Proteome of human HCT116 colorectal cancer cells after 6 and 24 hours of indisulam or vehicle (1 to 185 of 743)

HCT116 colorectal carcinoma cells were exposed to 1 µM indisulam or DMSO vehicle for 6 or 24 hours, and their whole-cell proteomes were measured by label-free data-independent acquisition. Indisulam is an aryl sulfonamide that acts as a molecular glue. It binds the substrate receptor DCAF15 of a CUL4 ubiquitin ligase and redirects it to ubiquitinate and destroy proteins it would not normally target, the best known being the splicing factor RBM39. Comparing each treated group with its time-matched vehicle separates drug effects from changes due to time in culture.

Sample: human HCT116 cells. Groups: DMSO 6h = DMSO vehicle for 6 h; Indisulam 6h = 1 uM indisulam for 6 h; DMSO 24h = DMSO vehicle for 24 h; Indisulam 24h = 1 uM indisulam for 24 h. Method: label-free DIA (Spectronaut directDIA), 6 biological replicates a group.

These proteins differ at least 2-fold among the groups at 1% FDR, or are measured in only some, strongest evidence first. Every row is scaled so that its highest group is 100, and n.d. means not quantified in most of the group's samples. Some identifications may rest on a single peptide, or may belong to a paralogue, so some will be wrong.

RBM39 (RNA-binding protein 39) [Q14498]: DMSO 6h = 100, Indisulam 6h = 16, DMSO 24h = 93, Indisulam 24h = 9; AMD1 (S-adenosylmethionine decarboxylase proenzyme) [P17707]: DMSO 6h = 100, Indisulam 6h = 53, DMSO 24h = 11, Indisulam 24h = 3; KIF20B (Kinesin-like protein KIF20B) [Q96Q89]: DMSO 6h = 100, Indisulam 6h = 61, DMSO 24h = 43, Indisulam 24h = 5; RPAIN (RPA-interacting protein) [Q86UA6]: DMSO 6h = 100, Indisulam 6h = 56, DMSO 24h = 50, Indisulam 24h = 6; VGF (Neurosecretory protein VGF) [O15240]: DMSO 6h = 9, Indisulam 6h = 19, DMSO 24h = 100, Indisulam 24h = 96; SSX2IP (Afadin- and alpha-actinin-binding protein) [Q9Y2D8]: DMSO 6h = 100, Indisulam 6h = 74, DMSO 24h = 30, Indisulam 24h = 6; TCAF1 (TRPM8 channel-associated factor 1) [Q9Y4C2]: DMSO 6h = 100, Indisulam 6h = 91, DMSO 24h = 34, Indisulam 24h = 19; TYMS (Thymidylate synthase) [P04818]: DMSO 6h = 100, Indisulam 6h = 91, DMSO 24h = 41, Indisulam 24h = 20; RBM5 (RNA-binding protein 5) [P52756]: DMSO 6h = 100, Indisulam 6h = 60, DMSO 24h = 84, Indisulam 24h = 22; CEP78 (Centrosomal protein of 78 kDa) [Q5JTW2]: DMSO 6h = 100, Indisulam 6h = 68, DMSO 24h = 30, Indisulam 24h = 8; SAPCD2 (Suppressor APC domain-containing protein 2) [Q86UD0]: DMSO 6h = 98, Indisulam 6h = 100, DMSO 24h = 20, Indisulam 24h = 26; MIF4GD (MIF4G domain-containing protein) [A9UHW6]: DMSO 6h = 100, Indisulam 6h = 58, DMSO 24h = 47, Indisulam 24h = 9; CDC20 (Cell division cycle protein 20 homolog) [Q12834]: DMSO 6h = 99, Indisulam 6h = 100, DMSO 24h = 28, Indisulam 24h = 54; RBIS (Ribosomal biogenesis factor) [Q8N0T1]: DMSO 6h = 79, Indisulam 6h = 100, DMSO 24h = 22, Indisulam 24h = 31; CDK4 (Cyclin-dependent kinase 4) [P11802]: DMSO 6h = 100, Indisulam 6h = 72, DMSO 24h = 25, Indisulam 24h = 19; ZNF593 (Zinc finger protein 593) [O00488]: DMSO 6h = 100, Indisulam 6h = 93, DMSO 24h = 25, Indisulam 24h = 43; ATG101 (Autophagy-related protein 101) [Q9BSB4]: DMSO 6h = 100, Indisulam 6h = 79, DMSO 24h = 32, Indisulam 24h = 6; FOSL1 (Fos-related antigen 1) [P15407]: DMSO 6h = 100, Indisulam 6h = 95, DMSO 24h = 34, Indisulam 24h = 18; F3 (Tissue factor) [P13726]: DMSO 6h = 100, Indisulam 6h = 59, DMSO 24h = 27, Indisulam 24h = 20; ATAD2 (ATPase family AAA domain-containing protein 2) [Q6PL18]: DMSO 6h = 100, Indisulam 6h = 63, DMSO 24h = 94, Indisulam 24h = 29; UBE2C (Ubiquitin-conjugating enzyme E2 C) [O00762]: DMSO 6h = 99, Indisulam 6h = 100, DMSO 24h = 28, Indisulam 24h = 37; UBE2J1 (Ubiquitin-conjugating enzyme E2 J1) [Q9Y385]: DMSO 6h = 100, Indisulam 6h = 66, DMSO 24h = 17, Indisulam 24h = 8; HOXB9 (Homeobox protein Hox-B9) [P17482]: DMSO 6h = 10, Indisulam 6h = 25, DMSO 24h = 100, Indisulam 24h = 83; PDCD4 (Programmed cell death protein 4) [Q53EL6]: DMSO 6h = 21, Indisulam 6h = 17, DMSO 24h = 100, Indisulam 24h = 48; ANKRD52 (Serine/threonine-protein phosphatase 6 regulatory ankyrin repeat subunit C) [Q8NB46]: DMSO 6h = 100, Indisulam 6h = 59, DMSO 24h = 33, Indisulam 24h = 10.
CASP9 (Caspase-9) [P55211]: DMSO 6h = 100, Indisulam 6h = 59, DMSO 24h = 61, Indisulam 24h = 11; PCLAF (PCNA-associated factor) [Q15004]: DMSO 6h = 95, Indisulam 6h = 100, DMSO 24h = 23, Indisulam 24h = 21; NKIRAS1 (NF-kappa-B inhibitor-interacting Ras-like protein 1) [Q9NYS0]: DMSO 6h = 100, Indisulam 6h = 69, DMSO 24h = 25, Indisulam 24h = 11; RRM2 (Ribonucleoside-diphosphate reductase subunit M2) [P31350]: DMSO 6h = 100, Indisulam 6h = 91, DMSO 24h = 50, Indisulam 24h = 35; CLDND1 (Claudin domain-containing protein 1) [Q9NY35]: DMSO 6h = 100, Indisulam 6h = 85, DMSO 24h = 51, Indisulam 24h = 19; IQGAP3 (Ras GTPase-activating-like protein IQGAP3) [Q86VI3]: DMSO 6h = 100, Indisulam 6h = 97, DMSO 24h = 81, Indisulam 24h = 24; GDF15 (Growth/differentiation factor 15) [Q99988]: DMSO 6h = 5, Indisulam 6h = 7, DMSO 24h = 100, Indisulam 24h = 100; FBXL6 (F-box/LRR-repeat protein 6) [Q8N531]: DMSO 6h = 100, Indisulam 6h = 68, DMSO 24h = 75, Indisulam 24h = 27; LETMD1 (LETM1 domain-containing protein 1) [Q6P1Q0]: DMSO 6h = 100, Indisulam 6h = 77, DMSO 24h = 85, Indisulam 24h = 14; CCND1 (G1/S-specific cyclin-D1) [P24385]: DMSO 6h = 100, Indisulam 6h = 77, DMSO 24h = 31, Indisulam 24h = 17; TNFRSF10B (Tumor necrosis factor receptor superfamily member 10B) [O14763]: DMSO 6h = 17, Indisulam 6h = 32, DMSO 24h = 100, Indisulam 24h = 58; ARHGAP29 (Rho GTPase-activating protein 29) [Q52LW3]: DMSO 6h = 100, Indisulam 6h = 80, DMSO 24h = 56, Indisulam 24h = 36; CDCA7 (Cell division cycle-associated protein 7) [Q9BWT1]: DMSO 6h = 58, Indisulam 6h = 100, DMSO 24h = 6, Indisulam 24h = 28; SMIM26 (Small integral membrane protein 26) [A0A096LP01]: DMSO 6h = 100, Indisulam 6h = 67, DMSO 24h = 27, Indisulam 24h = 18; FAM120B (Constitutive coactivator of peroxisome proliferator-activated receptor gamma) [Q96EK7]: DMSO 6h = 100, Indisulam 6h = 70, DMSO 24h = 59, Indisulam 24h = 20; STMN3 (Stathmin-3) [Q9NZ72]: DMSO 6h = 82, Indisulam 6h = 100, DMSO 24h = 25, Indisulam 24h = 37; PRPF39 (Pre-mRNA-processing factor 39) [Q86UA1]: DMSO 6h = 33, Indisulam 6h = 56, DMSO 24h = 32, Indisulam 24h = 100; FAM177A1 (Protein FAM177A1) [Q8N128]: DMSO 6h = 100, Indisulam 6h = 82, DMSO 24h = 47, Indisulam 24h = 23; C9orf40 (Uncharacterized protein C9orf40) [Q8IXQ3]: DMSO 6h = 9, Indisulam 6h = 36, DMSO 24h = 34, Indisulam 24h = 100; RNF141 (RING finger protein 141) [Q8WVD5]: DMSO 6h = 100, Indisulam 6h = 92, DMSO 24h = 34, Indisulam 24h = 31; SQSTM1 (Sequestosome-1) [Q13501]: DMSO 6h = 98, Indisulam 6h = 100, DMSO 24h = 32, Indisulam 24h = 32; ECT2 (Protein ECT2) [Q9H8V3]: DMSO 6h = 100, Indisulam 6h = 76, DMSO 24h = 64, Indisulam 24h = 22; CEP55 (Centrosomal protein of 55 kDa) [Q53EZ4]: DMSO 6h = 100, Indisulam 6h = 100, DMSO 24h = 41, Indisulam 24h = 29; UCK2 (Uridine-cytidine kinase 2) [Q9BZX2]: DMSO 6h = 100, Indisulam 6h = 86, DMSO 24h = 36, Indisulam 24h = 45; CENPF (Centromere protein F) [P49454]: DMSO 6h = 27, Indisulam 6h = 50, DMSO 24h = 37, Indisulam 24h = 100.
CPA4 (Carboxypeptidase A4) [Q9UI42]: DMSO 6h = 100, Indisulam 6h = 87, DMSO 24h = 23, Indisulam 24h = 36; UBR5 (E3 ubiquitin-protein ligase UBR5) [O95071]: DMSO 6h = 100, Indisulam 6h = 91, DMSO 24h = 55, Indisulam 24h = 34; CDT1 (DNA replication factor Cdt1) [Q9H211]: DMSO 6h = 72, Indisulam 6h = 100, DMSO 24h = 8, Indisulam 24h = 65; TRIM27 (Zinc finger protein RFP) [P14373]: DMSO 6h = 100, Indisulam 6h = 65, DMSO 24h = 77, Indisulam 24h = 23; B4GALT5/B4GALT6 (Beta-1,4-galactosyltransferase 5) [O43286]: DMSO 6h = 83, Indisulam 6h = 100, DMSO 24h = 13, Indisulam 24h = 21; APOBEC3F (DNA dC->dU-editing enzyme APOBEC-3F) [Q8IUX4]: DMSO 6h = 100, Indisulam 6h = 52, DMSO 24h = 60, Indisulam 24h = 10; RHPN2 (Rhophilin-2) [Q8IUC4]: DMSO 6h = 100, Indisulam 6h = 85, DMSO 24h = 38, Indisulam 24h = 28; ZFAND5 (AN1-type zinc finger protein 5) [O76080]: DMSO 6h = 93, Indisulam 6h = 100, DMSO 24h = 31, Indisulam 24h = 32; MRFAP1 (MORF4 family-associated protein 1) [Q9Y605]: DMSO 6h = 100, Indisulam 6h = 99, DMSO 24h = 29, Indisulam 24h = 41; CHPF (Chondroitin sulfate synthase 2) [Q8IZ52]: DMSO 6h = 78, Indisulam 6h = 100, DMSO 24h = 37, Indisulam 24h = 68; UIMC1 (BRCA1-A complex subunit RAP80) [Q96RL1]: DMSO 6h = 17, Indisulam 6h = 35, DMSO 24h = 38, Indisulam 24h = 100; SESN2 (Sestrin-2) [P58004]: DMSO 6h = 20, Indisulam 6h = 17, DMSO 24h = 100, Indisulam 24h = 56; CCDC85C (Coiled-coil domain-containing protein 85C) [A6NKD9]: DMSO 6h = 100, Indisulam 6h = 71, DMSO 24h = 45, Indisulam 24h = 21; CDC123 (Translation initiation factor eIF2 assembly protein) [O75794]: DMSO 6h = 100, Indisulam 6h = 90, DMSO 24h = 39, Indisulam 24h = 51; AREG (Amphiregulin) [P15514]: DMSO 6h = 20, Indisulam 6h = 36, DMSO 24h = 100, Indisulam 24h = 76; FANCG (Fanconi anemia group G protein) [O15287]: DMSO 6h = 100, Indisulam 6h = 69, DMSO 24h = 48, Indisulam 24h = 12; KNSTRN (Small kinetochore-associated protein) [Q9Y448]: DMSO 6h = 94, Indisulam 6h = 100, DMSO 24h = 60, Indisulam 24h = 29; ZFP36 (mRNA decay activator protein ZFP36) [P26651]: DMSO 6h = 15, Indisulam 6h = 9, DMSO 24h = 100, Indisulam 24h = 34; UBL5 (Ubiquitin-like protein 5) [Q9BZL1]: DMSO 6h = 100, Indisulam 6h = 73, DMSO 24h = 33, Indisulam 24h = 39; ASF1B (Histone chaperone ASF1B) [Q9NVP2]: DMSO 6h = 100, Indisulam 6h = 78, DMSO 24h = 45, Indisulam 24h = 33; TNS4 (Tensin-4) [Q8IZW8]: DMSO 6h = 56, Indisulam 6h = 100, DMSO 24h = 8, Indisulam 24h = 10; SLC35A3 (UDP-N-acetylglucosamine transporter) [Q9Y2D2]: DMSO 6h = 10, Indisulam 6h = 34, DMSO 24h = 41, Indisulam 24h = 100; CIP2A (Protein CIP2A) [Q8TCG1]: DMSO 6h = 87, Indisulam 6h = 86, DMSO 24h = 100, Indisulam 24h = 37; PWP1 (Periodic tryptophan protein 1 homolog) [Q13610]: DMSO 6h = 100, Indisulam 6h = 71, DMSO 24h = 59, Indisulam 24h = 37; PLD6 (Mitochondrial cardiolipin hydrolase) [Q8N2A8]: DMSO 6h = 100, Indisulam 6h = 59, DMSO 24h = 15, Indisulam 24h = n.d..
TRIB1 (Tribbles homolog 1) [Q96RU8]: DMSO 6h = 82, Indisulam 6h = 100, DMSO 24h = 14, Indisulam 24h = 10; RRN3 (RNA polymerase I-specific transcription initiation factor RRN3) [Q9NYV6]: DMSO 6h = 100, Indisulam 6h = 70, DMSO 24h = 32, Indisulam 24h = 18; SNX17 (Sorting nexin-17) [Q15036]: DMSO 6h = 100, Indisulam 6h = 88, DMSO 24h = 32, Indisulam 24h = 30; VRK2 (Serine/threonine-protein kinase VRK2) [Q86Y07]: DMSO 6h = 100, Indisulam 6h = 82, DMSO 24h = 69, Indisulam 24h = 35; WWTR1 (WW domain-containing transcription regulator protein 1) [Q9GZV5]: DMSO 6h = 67, Indisulam 6h = 100, DMSO 24h = 23, Indisulam 24h = 33; CDCA7L (Cell division cycle-associated 7-like protein) [Q96GN5]: DMSO 6h = 100, Indisulam 6h = 96, DMSO 24h = 32, Indisulam 24h = 35; TEX2 (Testis-expressed protein 2) [Q8IWB9]: DMSO 6h = 100, Indisulam 6h = 57, DMSO 24h = 36, Indisulam 24h = 16; PLAUR (Urokinase plasminogen activator surface receptor) [Q03405]: DMSO 6h = 100, Indisulam 6h = 72, DMSO 24h = 39, Indisulam 24h = 26; TFAP4 (Transcription factor AP-4) [Q01664]: DMSO 6h = 49, Indisulam 6h = 100, DMSO 24h = 21, Indisulam 24h = 41; JPH1 (Junctophilin-1) [Q9HDC5]: DMSO 6h = 17, Indisulam 6h = 58, DMSO 24h = 53, Indisulam 24h = 100; TIMM10B (Mitochondrial import inner membrane translocase subunit Tim10 B) [Q9Y5J6]: DMSO 6h = 100, Indisulam 6h = 48, DMSO 24h = 23, Indisulam 24h = 13; RPAP2 (Putative RNA polymerase II subunit B1 CTD phosphatase RPAP2) [Q8IXW5]: DMSO 6h = 100, Indisulam 6h = 81, DMSO 24h = 62, Indisulam 24h = 15; UBE2T (Ubiquitin-conjugating enzyme E2 T) [Q9NPD8]: DMSO 6h = 100, Indisulam 6h = 90, DMSO 24h = 40, Indisulam 24h = 54; CHEK1 (Serine/threonine-protein kinase Chk1) [O14757]: DMSO 6h = 100, Indisulam 6h = 91, DMSO 24h = 40, Indisulam 24h = 44; SLC2A1 (Solute carrier family 2, facilitated glucose transporter member 1) [P11166]: DMSO 6h = 100, Indisulam 6h = 91, DMSO 24h = 38, Indisulam 24h = 80; YIF1A (Protein YIF1A) [O95070]: DMSO 6h = 18, Indisulam 6h = 61, DMSO 24h = 58, Indisulam 24h = 100; ALDH3B1 (Aldehyde dehydrogenase family 3 member B1) [P43353]: DMSO 6h = 100, Indisulam 6h = 72, DMSO 24h = 58, Indisulam 24h = 14; ZNHIT6 (Box C/D snoRNA protein 1) [Q9NWK9]: DMSO 6h = 100, Indisulam 6h = 86, DMSO 24h = 28, Indisulam 24h = 29; YAE1 (Protein YAE1 homolog) [Q9NRH1]: DMSO 6h = 100, Indisulam 6h = 58, DMSO 24h = 42, Indisulam 24h = 23; PEX5 (Peroxisomal targeting signal 1 receptor) [P50542]: DMSO 6h = 100, Indisulam 6h = 76, DMSO 24h = 72, Indisulam 24h = 41; RIF1 (Telomere-associated protein RIF1) [Q5UIP0]: DMSO 6h = 100, Indisulam 6h = 78, DMSO 24h = 90, Indisulam 24h = 36; MARCKS (Myristoylated alanine-rich C-kinase substrate) [P29966]: DMSO 6h = 33, Indisulam 6h = 52, DMSO 24h = 72, Indisulam 24h = 100; STOM (Stomatin) [P27105]: DMSO 6h = 13, Indisulam 6h = 53, DMSO 24h = 72, Indisulam 24h = 100; KIFC1 (Kinesin-like protein KIFC1) [Q9BW19]: DMSO 6h = 93, Indisulam 6h = 76, DMSO 24h = 100, Indisulam 24h = 37; CLDN3 (Claudin-3) [O15551]: DMSO 6h = 22, Indisulam 6h = 54, DMSO 24h = 59, Indisulam 24h = 100.
LRSAM1 (E3 ubiquitin-protein ligase LRSAM1) [Q6UWE0]: DMSO 6h = 90, Indisulam 6h = 100, DMSO 24h = 75, Indisulam 24h = 33; ALKBH6 (Probable RNA/DNA demethylase ALKBH6) [Q3KRA9]: DMSO 6h = 100, Indisulam 6h = 85, DMSO 24h = 34, Indisulam 24h = 24; OARD1 (ADP-ribose glycohydrolase OARD1) [Q9Y530]: DMSO 6h = 100, Indisulam 6h = 77, DMSO 24h = 82, Indisulam 24h = 30; MZT1 (Mitotic-spindle organizing protein 1) [Q08AG7]: DMSO 6h = 100, Indisulam 6h = 65, DMSO 24h = 34, Indisulam 24h = 31; NKIRAS2 (NF-kappa-B inhibitor-interacting Ras-like protein 2) [Q9NYR9]: DMSO 6h = 100, Indisulam 6h = 50, DMSO 24h = 37, Indisulam 24h = 15; IDUA (Alpha-L-iduronidase) [P35475]: DMSO 6h = 100, Indisulam 6h = 45, DMSO 24h = 28, Indisulam 24h = 17; TOM1L1 (TOM1-like protein 1) [O75674]: DMSO 6h = 87, Indisulam 6h = 72, DMSO 24h = 100, Indisulam 24h = 42; NGRN (Neugrin) [Q9NPE2]: DMSO 6h = 100, Indisulam 6h = 67, DMSO 24h = 60, Indisulam 24h = 25; CUEDC2 (CUE domain-containing protein 2) [Q9H467]: DMSO 6h = 92, Indisulam 6h = 100, DMSO 24h = 37, Indisulam 24h = 56; PPP4R3A (Serine/threonine-protein phosphatase 4 regulatory subunit 3A) [Q6IN85]: DMSO 6h = 33, Indisulam 6h = 52, DMSO 24h = 55, Indisulam 24h = 100; NSMAF (Protein FAN) [Q92636]: DMSO 6h = 100, Indisulam 6h = 50, DMSO 24h = 30, Indisulam 24h = 16; SUGP2 (SURP and G-patch domain-containing protein 2) [Q8IX01]: DMSO 6h = 42, Indisulam 6h = 50, DMSO 24h = 48, Indisulam 24h = 100; LARP6 (La-related protein 6) [Q9BRS8]: DMSO 6h = 20, Indisulam 6h = 47, DMSO 24h = 75, Indisulam 24h = 100; COL6A2 (Collagen alpha-2(VI) chain) [P12110]: DMSO 6h = 100, Indisulam 6h = 74, DMSO 24h = 44, Indisulam 24h = 32; PHLDA2 (Pleckstrin homology-like domain family A member 2) [Q53GA4]: DMSO 6h = 100, Indisulam 6h = 99, DMSO 24h = 44, Indisulam 24h = 39; RHOB (Rho-related GTP-binding protein RhoB) [P62745]: DMSO 6h = 100, Indisulam 6h = 83, DMSO 24h = 92, Indisulam 24h = 33; UBXN8 (UBX domain-containing protein 8) [O00124]: DMSO 6h = 93, Indisulam 6h = 100, DMSO 24h = 22, Indisulam 24h = 93; EEA1 (Early endosome antigen 1) [Q15075]: DMSO 6h = 47, Indisulam 6h = 61, DMSO 24h = 70, Indisulam 24h = 100; TPRN (Taperin) [Q4KMQ1]: DMSO 6h = 100, Indisulam 6h = 98, DMSO 24h = 45, Indisulam 24h = 19; SLC12A2 (Solute carrier family 12 member 2) [P55011]: DMSO 6h = 60, Indisulam 6h = 49, DMSO 24h = 100, Indisulam 24h = 41; ZWINT (Outer kinetochore KNL1 complex subunit ZWINT) [O95229]: DMSO 6h = 100, Indisulam 6h = 86, DMSO 24h = 54, Indisulam 24h = 33; TFDP1 (Transcription factor Dp-1) [Q14186]: DMSO 6h = 100, Indisulam 6h = 77, DMSO 24h = 62, Indisulam 24h = 42; CIB1 (Calcium and integrin-binding protein 1) [Q99828]: DMSO 6h = 100, Indisulam 6h = 92, DMSO 24h = 80, Indisulam 24h = 39; PIK3C2A (Phosphatidylinositol 4-phosphate 3-kinase C2 domain-containing subunit alpha) [O00443]: DMSO 6h = 100, Indisulam 6h = 73, DMSO 24h = 95, Indisulam 24h = 34; INPPL1 (Phosphatidylinositol 3,4,5-trisphosphate 5-phosphatase 2) [O15357]: DMSO 6h = 100, Indisulam 6h = 75, DMSO 24h = 79, Indisulam 24h = 30.
PIBF1 (Progesterone-induced-blocking factor 1) [Q8WXW3]: DMSO 6h = 100, Indisulam 6h = 79, DMSO 24h = 47, Indisulam 24h = 21; ECD (Protein ecdysoneless homolog) [O95905]: DMSO 6h = 88, Indisulam 6h = 100, DMSO 24h = 37, Indisulam 24h = 92; RABGAP1L (Rab GTPase-activating protein 1-like) [Q5R372]: DMSO 6h = 100, Indisulam 6h = 66, DMSO 24h = 43, Indisulam 24h = 21; GALT (Galactose-1-phosphate uridylyltransferase) [P07902]: DMSO 6h = 100, Indisulam 6h = 65, DMSO 24h = 67, Indisulam 24h = 31; AKAP8L (A-kinase anchor protein 8-like) [Q9ULX6]: DMSO 6h = 48, Indisulam 6h = 62, DMSO 24h = 71, Indisulam 24h = 100; KNL1 (Outer kinetochore KNL1 complex subunit KNL1) [Q8NG31]: DMSO 6h = 64, Indisulam 6h = 100, DMSO 24h = 86, Indisulam 24h = 12; DIMT1 (Dimethyladenosine transferase) [Q9UNQ2]: DMSO 6h = 100, Indisulam 6h = 74, DMSO 24h = 96, Indisulam 24h = 50; XYLB (Xylulose kinase) [O75191]: DMSO 6h = 100, Indisulam 6h = 60, DMSO 24h = 58, Indisulam 24h = 25; TDRD7 (Tudor domain-containing protein 7) [Q8NHU6]: DMSO 6h = 100, Indisulam 6h = 66, DMSO 24h = 64, Indisulam 24h = 20; C2orf76 (UPF0538 protein C2orf76) [Q3KRA6]: DMSO 6h = 100, Indisulam 6h = 63, DMSO 24h = 42, Indisulam 24h = 18; SRRM1 (Serine/arginine repetitive matrix protein 1) [Q8IYB3]: DMSO 6h = 44, Indisulam 6h = 60, DMSO 24h = 64, Indisulam 24h = 100; ZC3H4 (Zinc finger CCCH domain-containing protein 4) [Q9UPT8]: DMSO 6h = 33, Indisulam 6h = 59, DMSO 24h = 65, Indisulam 24h = 100; NECAP2 (Adaptin ear-binding coat-associated protein 2) [Q9NVZ3]: DMSO 6h = 100, Indisulam 6h = 64, DMSO 24h = 49, Indisulam 24h = 34; NDUFV3 (NADH dehydrogenase [ubiquinone] flavoprotein 3, mitochondrial) [P56181]: DMSO 6h = 100, Indisulam 6h = 71, DMSO 24h = 60, Indisulam 24h = 23; HMGCS1 (Hydroxymethylglutaryl-CoA synthase, cytoplasmic) [Q01581]: DMSO 6h = 100, Indisulam 6h = 96, DMSO 24h = 40, Indisulam 24h = 69; RBMS2 (RNA-binding motif, single-stranded-interacting protein 2) [Q15434]: DMSO 6h = 100, Indisulam 6h = 72, DMSO 24h = 74, Indisulam 24h = 30; MOSPD1 (Motile sperm domain-containing protein 1) [Q9UJG1]: DMSO 6h = 100, Indisulam 6h = 47, DMSO 24h = 40, Indisulam 24h = 26; EARS2 (Nondiscriminating glutamyl-tRNA synthetase EARS2, mitochondrial) [Q5JPH6]: DMSO 6h = 47, Indisulam 6h = 61, DMSO 24h = 59, Indisulam 24h = 100; FAM83H (Protein FAM83H) [Q6ZRV2]: DMSO 6h = 90, Indisulam 6h = 100, DMSO 24h = 52, Indisulam 24h = 46; TSPYL1 (Testis-specific Y-encoded-like protein 1) [Q9H0U9]: DMSO 6h = 100, Indisulam 6h = 97, DMSO 24h = 54, Indisulam 24h = 38; NUFIP1 (FMR1-interacting protein NUFIP1) [Q9UHK0]: DMSO 6h = 100, Indisulam 6h = 69, DMSO 24h = 23, Indisulam 24h = 22; SON (Protein SON) [P18583]: DMSO 6h = 49, Indisulam 6h = 65, DMSO 24h = 65, Indisulam 24h = 100; SPAG5 (Sperm-associated antigen 5) [Q96R06]: DMSO 6h = 100, Indisulam 6h = 100, DMSO 24h = 58, Indisulam 24h = 38; SOCS6 (Suppressor of cytokine signaling 6) [O14544]: DMSO 6h = 100, Indisulam 6h = 97, DMSO 24h = 45, Indisulam 24h = 32; CMIP (C-Maf-inducing protein) [Q8IY22]: DMSO 6h = 100, Indisulam 6h = 75, DMSO 24h = 28, Indisulam 24h = 26.
SLCO4A1 (Solute carrier organic anion transporter family member 4A1) [Q96BD0]: DMSO 6h = 74, Indisulam 6h = 33, DMSO 24h = 100, Indisulam 24h = 17; FAAP100 (Fanconi anemia core complex-associated protein 100) [Q0VG06]: DMSO 6h = 100, Indisulam 6h = 53, DMSO 24h = 30, Indisulam 24h = 19; ELP2 (Elongator complex protein 2) [Q6IA86]: DMSO 6h = 100, Indisulam 6h = 73, DMSO 24h = 82, Indisulam 24h = 34; PTGFRN (Prostaglandin F2 receptor negative regulator) [Q9P2B2]: DMSO 6h = 47, Indisulam 6h = 60, DMSO 24h = 80, Indisulam 24h = 100; KLK6 (Kallikrein-6) [Q92876]: DMSO 6h = 88, Indisulam 6h = 100, DMSO 24h = 66, Indisulam 24h = 22; KIF18B (Kinesin-like protein KIF18B) [Q86Y91]: DMSO 6h = 100, Indisulam 6h = 57, DMSO 24h = 19, Indisulam 24h = 30; LRCH3 (DISP complex protein LRCH3) [Q96II8]: DMSO 6h = 100, Indisulam 6h = 79, DMSO 24h = 91, Indisulam 24h = 35; ADRM1 (Proteasomal ubiquitin receptor ADRM1) [Q16186]: DMSO 6h = 40, Indisulam 6h = 71, DMSO 24h = 76, Indisulam 24h = 100; LRRC41 (Leucine-rich repeat-containing protein 41) [Q15345]: DMSO 6h = 88, Indisulam 6h = 100, DMSO 24h = 67, Indisulam 24h = 32; WDR73 (Integrator complex assembly factor WDR73) [Q6P4I2]: DMSO 6h = 100, Indisulam 6h = 85, DMSO 24h = 61, Indisulam 24h = 37; ANAPC7 (Anaphase-promoting complex subunit 7) [Q9UJX3]: DMSO 6h = 100, Indisulam 6h = 88, DMSO 24h = 94, Indisulam 24h = 48; USP8 (Ubiquitin carboxyl-terminal hydrolase 8) [P40818]: DMSO 6h = 100, Indisulam 6h = 90, DMSO 24h = 93, Indisulam 24h = 46; RPL7L1 (Ribosomal protein uL30-like) [Q6DKI1]: DMSO 6h = 100, Indisulam 6h = 74, DMSO 24h = 70, Indisulam 24h = 46; BCAR3 (Breast cancer anti-estrogen resistance protein 3) [O75815]: DMSO 6h = 97, Indisulam 6h = 100, DMSO 24h = 27, Indisulam 24h = 35; FNDC3B (Fibronectin type III domain-containing protein 3B) [Q53EP0]: DMSO 6h = 100, Indisulam 6h = 71, DMSO 24h = 67, Indisulam 24h = 29; PDCD2 (Programmed cell death protein 2) [Q16342]: DMSO 6h = 100, Indisulam 6h = 79, DMSO 24h = 88, Indisulam 24h = 46; FBXO21 (F-box only protein 21) [O94952]: DMSO 6h = 100, Indisulam 6h = 59, DMSO 24h = 25, Indisulam 24h = 41; TNFRSF6B (Tumor necrosis factor receptor superfamily member 6B) [O95407]: DMSO 6h = 45, Indisulam 6h = 51, DMSO 24h = 100, Indisulam 24h = 22; CLN5 (Bis(monoacylglycero)phosphate synthase CLN5) [O75503]: DMSO 6h = 100, Indisulam 6h = 72, DMSO 24h = 86, Indisulam 24h = 38; INO80 (Chromatin-remodeling ATPase INO80) [Q9ULG1]: DMSO 6h = 28, Indisulam 6h = 60, DMSO 24h = 72, Indisulam 24h = 100; MTERF4 (Transcription termination factor 4, mitochondrial) [Q7Z6M4]: DMSO 6h = 100, Indisulam 6h = 71, DMSO 24h = 63, Indisulam 24h = 30; SUFU (Suppressor of fused homolog) [Q9UMX1]: DMSO 6h = 100, Indisulam 6h = 61, DMSO 24h = 23, Indisulam 24h = 21; CKS2 (Cyclin-dependent kinases regulatory subunit 2) [P33552]: DMSO 6h = 84, Indisulam 6h = 100, DMSO 24h = 46, Indisulam 24h = 83; RALGAPB (Ral GTPase-activating protein subunit beta) [Q86X10]: DMSO 6h = 100, Indisulam 6h = 68, DMSO 24h = 63, Indisulam 24h = 26; BUB1 (Mitotic checkpoint serine/threonine-protein kinase BUB1) [O43683]: DMSO 6h = 100, Indisulam 6h = 78, DMSO 24h = 32, Indisulam 24h = 40.
RNF181 (E3 ubiquitin-protein ligase RNF181) [Q9P0P0]: DMSO 6h = 100, Indisulam 6h = 99, DMSO 24h = 75, Indisulam 24h = 38; VAMP4 (Vesicle-associated membrane protein 4) [O75379]: DMSO 6h = 14, Indisulam 6h = 40, DMSO 24h = 42, Indisulam 24h = 100; RNF25 (E3 ubiquitin-protein ligase RNF25) [Q96BH1]: DMSO 6h = 100, Indisulam 6h = 80, DMSO 24h = 60, Indisulam 24h = 41; DEGS1 (Sphingolipid delta(4)-desaturase DES1) [O15121]: DMSO 6h = 99, Indisulam 6h = 100, DMSO 24h = 35, Indisulam 24h = 43; PRPF38B (Pre-mRNA-splicing factor 38B) [Q5VTL8]: DMSO 6h = 44, Indisulam 6h = 75, DMSO 24h = 52, Indisulam 24h = 100; MUL1 (Mitochondrial ubiquitin ligase activator of NFKB 1) [Q969V5]: DMSO 6h = 100, Indisulam 6h = 85, DMSO 24h = 45, Indisulam 24h = 38; CTBS (Di-N-acetylchitobiase) [Q01459]: DMSO 6h = 100, Indisulam 6h = 62, DMSO 24h = 34, Indisulam 24h = 19; GLUL (Glutamine synthetase) [P15104]: DMSO 6h = 42, Indisulam 6h = 58, DMSO 24h = 79, Indisulam 24h = 100; VPS53 (Vacuolar protein sorting-associated protein 53 homolog) [Q5VIR6]: DMSO 6h = 100, Indisulam 6h = 72, DMSO 24h = 53, Indisulam 24h = 26; SEL1L3 (Protein sel-1 homolog 3) [Q68CR1]: DMSO 6h = 100, Indisulam 6h = 86, DMSO 24h = 43, Indisulam 24h = 28.

RBM39 falls to a small fraction of its vehicle level after indisulam at both time points, as expected for the drug's main DCAF15-dependent neo-substrate. Many proliferation and cell-cycle proteins, such as CDC20, UBE2C, PCLAF, CDK4 and TYMS, are lower at 24 hours than at 6 hours in both arms. Time in culture, probably rising cell density, is therefore a major source of variation here, separate from the drug.